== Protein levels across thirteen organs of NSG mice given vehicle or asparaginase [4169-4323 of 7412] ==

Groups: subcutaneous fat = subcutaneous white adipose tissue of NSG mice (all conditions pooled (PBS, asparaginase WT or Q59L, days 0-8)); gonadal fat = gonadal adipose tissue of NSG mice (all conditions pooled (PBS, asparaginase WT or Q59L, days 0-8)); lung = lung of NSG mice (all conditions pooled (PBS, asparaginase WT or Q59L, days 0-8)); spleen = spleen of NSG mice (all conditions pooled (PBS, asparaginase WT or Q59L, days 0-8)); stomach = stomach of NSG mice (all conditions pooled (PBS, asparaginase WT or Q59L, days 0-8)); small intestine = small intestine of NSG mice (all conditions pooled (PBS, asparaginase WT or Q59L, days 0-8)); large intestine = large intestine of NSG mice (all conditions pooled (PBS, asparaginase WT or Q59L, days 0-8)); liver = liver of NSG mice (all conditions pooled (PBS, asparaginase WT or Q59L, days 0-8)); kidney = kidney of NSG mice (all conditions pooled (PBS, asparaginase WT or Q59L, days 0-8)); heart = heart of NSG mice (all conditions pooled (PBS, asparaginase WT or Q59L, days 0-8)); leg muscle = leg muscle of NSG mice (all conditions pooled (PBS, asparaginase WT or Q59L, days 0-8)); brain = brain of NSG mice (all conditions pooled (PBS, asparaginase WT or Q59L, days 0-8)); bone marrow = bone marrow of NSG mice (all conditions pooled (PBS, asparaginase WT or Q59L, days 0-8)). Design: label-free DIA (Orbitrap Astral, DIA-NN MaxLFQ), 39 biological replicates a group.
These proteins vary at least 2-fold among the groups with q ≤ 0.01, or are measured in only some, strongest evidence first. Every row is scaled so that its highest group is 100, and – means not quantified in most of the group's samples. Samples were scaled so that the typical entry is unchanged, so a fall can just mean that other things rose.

gene,protein name,subcutaneous fat,gonadal fat,lung,spleen,stomach,small intestine,large intestine,liver,kidney,heart,leg muscle,brain,bone marrow
Akap13,A-kinase anchor protein 13,64,63,100,53,49,67,65,65,61,45,48,26,66
Nanp,N-acylneuraminate-9-phosphatase,45,41,26,92,55,55,63,63,37,–,–,71,100
Nmt2,Glycylpeptide N-tetradecanoyltransferase 2,46,46,42,33,40,32,41,37,29,26,36,100,32
Pex14,Peroxisomal membrane protein PEX14,88,93,45,38,37,47,26,88,100,28,–,57,30
Emc1,ER membrane protein complex subunit 1,78,100,49,55,57,43,47,47,41,26,30,59,62
Lrba,Lipopolysaccharide-responsive and beige-like anchor protein,26,27,59,41,100,68,65,28,65,–,–,37,34
Slc25a19,Mitochondrial thiamine pyrophosphate carrier,100,91,37,31,43,–,26,–,61,66,47,85,–
Mon2,Protein MON2 homolog,57,45,77,57,61,41,48,37,41,26,–,100,59
Ppm1g,Protein phosphatase 1G,45,42,43,99,44,73,54,49,45,26,32,42,100
Usp46,Ubiquitin carboxyl-terminal hydrolase 46,–,–,39,–,26,–,–,–,41,–,–,100,–
Znf207,BUB3-interacting and GLEBS motif-containing protein ZNF207,39,35,50,39,45,75,60,100,71,26,27,34,48
Antxr2,Anthrax toxin receptor 2,77,84,100,26,59,–,55,–,–,–,–,–,36
Zbp1,Z-DNA-binding protein 1,52,44,31,34,–,100,58,60,33,–,–,–,27
Slc25a51,Mitochondrial nicotinamide adenine dinucleotide transporter SLC25A51,42,37,40,67,37,–,27,–,47,62,30,100,42
Mia2,Melanoma inhibitory activity protein 2,50,51,50,43,68,62,58,100,74,27,47,32,37
Coq4,"Ubiquinone biosynthesis protein COQ4 homolog, mitochondrial",55,55,27,35,87,100,81,58,83,97,–,44,34
Bub1b,Mitotic checkpoint serine/threonine-protein kinase BUB1 beta,58,51,59,43,45,–,46,58,62,100,95,27,36
Snx12,Sorting nexin-12,73,58,72,58,67,–,64,27,43,40,64,100,58
Ston1,Stonin-1,37,27,100,62,42,28,33,–,32,–,–,–,–
Bysl,Bystin,34,34,41,93,65,100,49,48,33,–,–,27,71
Reck,Reversion-inducing cysteine-rich protein with Kazal motifs,27,43,100,54,47,–,28,96,52,–,–,–,–
Rad21,Double-strand-break repair protein rad21 homolog,40,36,68,77,41,100,45,31,37,27,41,33,90
Clcn2,Chloride channel protein 2,–,–,–,–,26,–,100,58,–,–,–,48,–
Tmed1,Transmembrane emp24 domain-containing protein 1,78,78,62,51,70,61,41,49,46,90,100,27,64
Nae1,NEDD8-activating enzyme E1 regulatory subunit,49,52,51,43,43,55,43,27,35,75,82,100,38
Dis3,Exosome complex exonuclease RRP44,37,30,56,100,59,82,51,45,38,–,–,27,96
Tjp3,Tight junction protein ZO-3,–,–,28,–,65,72,100,87,27,–,–,–,–
Supt20h,Transcription factor SPT20 homolog,–,–,38,23,33,–,100,–,–,–,–,–,46
Lratd2,LRAT domain containing 1,27,33,62,–,59,53,61,–,100,–,–,–,–
Slc9a6,Sodium/hydrogen exchanger 6,47,70,56,27,56,37,32,–,42,–,–,100,28
Zer1,Protein zer-1 homolog,32,30,28,27,37,–,32,–,27,57,77,100,33
Cerk,Ceramide kinase,100,–,–,34,–,–,–,–,–,–,–,54,23
Pfkfb2,"6-phosphofructo-2-kinase/fructose-2,6-bisphosphatase 2",54,64,55,40,69,33,53,44,27,93,100,54,67
Rnf123,E3 ubiquitin-protein ligase RNF123,45,38,45,84,33,–,27,36,41,51,69,67,100
Dlgap4,Disks large-associated protein 4,38,35,50,32,41,35,42,30,27,42,100,99,27
Xpnpep2,Xaa-Pro aminopeptidase 2,33,30,39,–,–,100,21,–,37,–,–,–,–
Erg28,Ergosterol biosynthetic protein 28 homolog,27,27,28,37,49,100,38,50,31,–,–,54,37
Dlc1,Rho GTPase-activating protein 7,85,100,96,–,35,–,27,45,49,–,–,57,–
Gabarapl1,Gamma-aminobutyric acid receptor-associated protein-like 1,34,55,52,–,–,–,27,85,66,–,–,100,–
Acaa1b,"3-ketoacyl-CoA thiolase B, peroxisomal",27,96,–,–,–,–,–,100,100,–,–,–,–
C2,Complement C2,100,90,66,55,30,–,27,44,51,59,–,–,52
Flrt3,Leucine-rich repeat transmembrane protein FLRT3,–,–,100,–,27,68,40,–,–,–,–,47,–
Mtx1,Metaxin-1,51,48,44,30,87,66,59,57,98,100,32,87,27
Ubqln1,Ubiquilin-1,78,74,27,30,47,96,58,99,95,54,64,100,34
Slc38a1,Sodium-coupled neutral amino acid symporter 1,–,–,–,–,–,–,–,–,–,–,–,100,23
Eea1,Early endosome antigen 1,46,42,27,29,30,32,37,62,100,30,31,42,27
Mapk9,Mitogen-activated protein kinase 9,33,37,49,56,34,51,39,27,27,46,51,100,46
Stard7,"StAR-related lipid transfer protein 7, mitochondrial",33,31,27,–,36,–,42,47,43,100,55,64,27
Hgs,Hepatocyte growth factor-regulated tyrosine kinase substrate,40,45,48,27,51,42,48,41,59,38,34,100,28
Grb10,Growth factor receptor-bound protein 10,100,91,68,81,46,–,27,–,–,39,–,52,75
Dcaf11,DDB1- and CUL4-associated factor 11,30,27,51,32,62,100,36,84,41,80,100,36,38
Tmem186,Transmembrane protein 186,37,40,–,32,34,–,27,–,–,100,–,47,28
Zyg11b,Protein zyg-11 homolog B,45,47,41,40,56,59,58,33,27,100,–,93,48
Wars1,"Tryptophan--tRNA ligase, cytoplasmic",60,64,100,68,72,75,81,27,37,37,49,62,61
Mtus1,Microtubule-associated tumor suppressor 1 homolog,85,100,27,–,55,64,49,76,54,62,–,27,–
Armcx3,Armadillo repeat-containing X-linked protein 3,27,34,36,56,42,–,34,–,–,–,–,100,56
Rhpn2,Rhophilin-2,–,28,35,–,92,100,65,27,–,–,–,27,–
Cyp3a11,Cytochrome P450 3A11,–,–,–,–,–,19,–,100,–,–,–,–,–
Tbc1d15,TBC1 domain family member 15,34,37,36,60,37,53,35,47,27,100,–,35,57
Cacna1g,Voltage-dependent T-type calcium channel subunit alpha,43,–,–,–,–,–,–,82,–,84,100,20,–
Popdc2,Popeye domain-containing protein 2,–,–,–,–,31,–,27,–,–,100,–,–,–
Ggh,Gamma-glutamyl hydrolase,59,52,32,27,76,–,100,42,28,–,–,–,44
Elp3,Elongator complex protein 3,53,64,51,91,53,56,39,46,46,27,–,87,100
Slc66a3,Solute carrier family 66 member 3,75,100,–,92,39,–,27,–,–,–,–,–,64
Pkn1,Serine/threonine-protein kinase N1,45,39,75,90,54,33,45,29,33,27,–,32,100
Slc30a7,Zinc transporter 7,51,59,94,68,97,–,100,44,27,–,–,39,65
Xkr4,XK-related protein 4,–,–,–,75,100,–,32,–,–,–,–,26,98
Pkn2,Serine/threonine-protein kinase N2,62,65,100,63,96,84,75,57,71,76,93,27,55
Rabl6,Rab-like protein 6,46,48,36,33,35,47,34,33,70,32,–,100,27
Herc1,HECT-type E3 ubiquitin transferase,42,49,40,100,44,27,42,39,36,–,–,67,98
Hmgb3,High mobility group protein B3,37,35,50,88,30,73,90,64,85,61,27,32,100
Ube2v2,Ubiquitin-conjugating enzyme E2 variant 2,42,41,41,77,64,34,48,27,33,57,95,100,72
Psmd9,26S proteasome non-ATPase regulatory subunit 9,53,54,40,32,27,59,37,100,67,76,78,41,34
Lsm6,U6 snRNA-associated Sm-like protein LSm6,42,59,–,79,41,40,49,65,51,27,–,73,100
Sumo2,Small ubiquitin-related modifier 2,90,78,27,37,76,29,100,52,58,69,60,92,53
Cdk9,Cyclin-dependent kinase 9,28,30,46,88,39,49,42,32,27,–,–,36,100
F8a1,40-kDa huntingtin-associated protein,33,40,28,33,33,–,27,–,42,–,–,100,31
Toe1,Target of EGR1 protein 1,37,39,31,72,55,42,57,42,32,32,–,27,100
Rpsa,Small ribosomal subunit protein uS2,50,50,27,76,63,43,55,100,49,60,52,31,87
Wdr91,WD repeat-containing protein 91,70,60,96,96,41,–,27,50,74,–,–,79,100
Pofut2,GDP-fucose protein O-fucosyltransferase 2,63,63,38,61,40,100,50,27,36,78,44,44,54
Itsn1,Intersectin-1,63,50,40,51,27,34,34,62,34,41,60,100,39
Baiap2l1,BAR/IMD domain-containing adapter protein 2-like 1,–,–,39,–,100,90,82,44,27,–,–,–,–
Zbtb20,Zinc finger and BTB domain-containing protein 20,73,66,68,36,35,–,27,66,100,57,35,39,–
Mre11,Double-strand break repair protein MRE11,53,58,41,100,59,72,69,46,28,–,–,27,99
Hnrnpm,Heterogeneous nuclear ribonucleoprotein M,54,51,69,100,63,36,80,48,51,40,27,53,80
Cpne3,Copine-3,59,58,56,52,61,27,50,36,28,33,35,30,100
Cd2bp2,CD2 antigen cytoplasmic tail-binding protein 2,48,43,27,40,33,100,44,53,59,39,–,38,51
Tmed9,Transmembrane emp24 domain-containing protein 9,85,80,80,75,100,51,84,49,29,27,34,42,90
Ebp,"3-beta-hydroxysteroid-Delta(8),Delta(7)-isomerase",39,35,42,72,56,34,43,100,35,–,–,27,57
Pak4,Serine/threonine-protein kinase PAK 4,28,27,100,55,64,54,61,50,49,–,–,43,41
Itgal,Integrin alpha-L,–,–,55,83,28,–,27,38,–,–,–,–,100
Zfyve1,Zinc finger FYVE domain-containing protein 1,27,31,31,34,28,30,28,51,33,–,29,100,31
Usp39,Ubiquitin carboxyl-terminal hydrolase 39,40,33,81,100,53,56,60,49,42,27,–,48,97
Lemd2,LEM domain-containing protein 2,56,50,61,44,86,81,59,31,28,44,100,27,40
Ints8,Integrator complex subunit 8,–,27,60,95,58,86,50,61,–,–,–,34,100
Slx9,Ribosome biogenesis protein SLX9 homolog,39,39,33,66,42,–,38,100,–,–,–,26,54
Kifap3,Kinesin-associated protein 3,32,31,45,46,44,–,38,–,27,–,–,100,39
Recql,ATP-dependent DNA helicase Q1,43,42,80,85,48,82,53,–,40,27,–,47,100
Matr3,Matrin-3,28,30,35,49,32,27,41,42,39,31,28,100,36
Tbc1d13,TBC1 domain family member 13,56,62,43,100,37,48,40,27,84,–,–,41,79
Rab4b,Ras-related protein Rab-4B,53,46,60,42,41,45,40,32,27,27,–,100,34
Zeb2,Zinc finger E-box-binding homeobox 2,100,94,56,76,27,–,31,53,–,–,–,47,51
Fto,Alpha-ketoglutarate-dependent dioxygenase FTO,39,41,34,62,35,57,42,–,28,27,34,83,100
Carm1,Histone-arginine methyltransferase CARM1,40,43,55,82,55,–,47,35,27,57,94,82,100
Yars2,"Tyrosine--tRNA ligase, mitochondrial",33,31,27,54,63,40,55,86,100,63,–,85,49
Ganc,Neutral alpha-glucosidase C,100,94,40,48,30,29,35,62,75,75,97,36,27
RO60,RNA-binding protein Ro60,39,44,34,37,55,–,35,–,37,39,27,100,35
Osgep,tRNA N6-adenosine threonylcarbamoyltransferase,60,62,32,100,73,27,71,40,33,42,53,54,98
Arf2,ADP-ribosylation factor 2,68,87,95,94,66,44,49,45,61,27,–,100,72
Aars2,"Alanine--tRNA ligase, mitochondrial",34,38,27,37,66,70,57,85,100,80,51,77,32
Slc33a1,Acetyl-coenzyme A transporter 1,60,58,32,31,96,33,63,72,100,–,–,68,27
Ppp1r7,Protein phosphatase 1 regulatory subunit 7,42,42,32,32,27,47,39,36,40,68,66,100,37
Ola1,Obg-like ATPase 1,35,44,36,45,44,32,46,34,27,46,100,71,56
Pex5,Peroxisomal targeting signal 1 receptor,60,66,29,34,27,33,27,100,58,31,33,33,29
Zcchc8,Zinc finger CCHC domain-containing protein 8,40,41,46,90,50,56,76,70,75,35,27,28,100
Crnkl1,Crooked neck-like protein 1,32,33,50,77,44,57,44,37,30,62,–,27,100
Elavl1,ELAV-like protein 1,50,46,64,90,59,78,70,50,55,31,27,56,100
Pard3b,Partitioning defective 3 homolog B,32,27,100,31,41,50,48,48,36,–,–,–,–
Wdfy1,WD repeat and FYVE domain-containing protein 1,39,39,49,31,46,49,42,27,56,51,52,100,32
Atp6v0a2,V-type proton ATPase 116 kDa subunit a 2,41,41,36,27,48,100,61,–,30,–,–,34,45
Arih2,E3 ubiquitin-protein ligase ARIH2,36,32,39,46,30,–,37,34,27,50,100,37,46
Timm23,Mitochondrial import inner membrane translocase subunit Tim23,39,42,25,42,66,43,61,43,56,100,–,44,49
Cct7,T-complex protein 1 subunit eta,36,42,57,85,50,31,52,39,36,27,33,74,100
Eif4a2,Eukaryotic initiation factor 4A-II,56,53,52,37,75,57,47,75,76,56,85,100,27
Nup88,Nuclear pore complex protein Nup88,43,41,42,100,66,44,61,41,37,27,–,46,99
Neo1,Neogenin,34,35,36,31,36,40,39,27,36,34,–,100,–
Aldh1l2,Mitochondrial 10-formyltetrahydrofolate dehydrogenase,29,27,28,34,100,30,70,59,49,70,51,28,36
Qars1,Glutamine--tRNA ligase,34,37,46,78,58,72,51,42,32,35,37,27,100
Vwa1,von Willebrand factor A domain-containing protein 1,63,80,27,28,71,47,37,–,29,100,64,35,–
Mrpl34,Large ribosomal subunit protein bL34m,27,27,–,29,39,–,42,72,68,100,–,44,28
Ttll12,Tubulin--tyrosine ligase-like protein 12,45,60,62,100,59,27,40,42,37,36,42,41,91
Gfus,GDP-L-fucose synthase,29,36,29,37,43,54,100,39,27,33,62,29,51
Cwc22,Pre-mRNA-splicing factor CWC22 homolog,38,36,50,48,39,100,37,–,–,–,–,22,72
Sacs,Sacsin,31,33,30,31,34,–,35,100,74,50,–,79,27
Vps26b,Vacuolar protein sorting-associated protein 26B,67,62,51,40,44,27,47,34,44,37,43,100,49
Ccser2,Serine-rich coiled-coil domain-containing protein 2,33,27,43,–,–,–,–,100,77,–,–,–,–
Arvcf,Splicing regulator ARVCF,–,–,38,100,27,–,31,56,63,49,–,88,–
Tpcn1,Two pore calcium channel protein 1,71,48,100,85,61,–,75,36,74,–,–,27,96
Ubxn1,UBX domain-containing protein 1,38,33,31,53,34,40,28,100,39,78,99,39,55
Ewsr1,RNA-binding protein EWS,43,46,52,43,47,76,84,51,100,43,28,64,69
Ccdc28a,Coiled-coil domain containing 28A,–,–,25,–,–,–,–,57,–,–,–,100,–
Nudt9,"ADP-ribose pyrophosphatase, mitochondrial",59,57,28,35,33,47,37,42,56,81,100,58,33
Vps53,Vacuolar protein sorting-associated protein 53 homolog,35,28,53,41,49,30,42,–,39,–,–,100,40
Cstf1,Cleavage stimulation factor subunit 1,46,44,44,62,44,100,61,45,45,–,–,28,77
Hars2,"Histidine--tRNA ligase, mitochondrial",57,59,28,58,73,77,69,48,72,100,86,70,62
Gins3,DNA replication complex GINS protein PSF3,–,–,–,76,28,80,40,–,–,–,–,–,100
Csnk1a1,Casein kinase I isoform alpha,38,40,76,68,89,60,100,28,36,48,36,60,72
Dync1li1,Cytoplasmic dynein 1 light intermediate chain 1,40,40,46,43,39,51,35,28,55,49,34,100,39
Trappc2l,Trafficking protein particle complex subunit 2-like protein,82,100,76,68,60,28,56,41,57,54,44,97,83
Scfd1,Sec1 family domain-containing protein 1,76,89,74,59,76,31,86,100,49,29,28,55,54
Fam120c,Constitutive coactivator of PPAR-gamma-like protein 2,49,54,45,32,41,41,31,40,48,41,47,100,28
Prkaa1,5'-AMP-activated protein kinase catalytic subunit alpha-1,36,39,68,100,56,50,61,33,32,31,28,49,88
Lsm3,U6 snRNA-associated Sm-like protein LSm3,82,72,48,28,55,53,76,98,100,71,53,54,37
Btaf1,B-TFIID TATA-box binding protein associated factor 1,35,32,43,100,43,–,33,–,29,–,–,28,79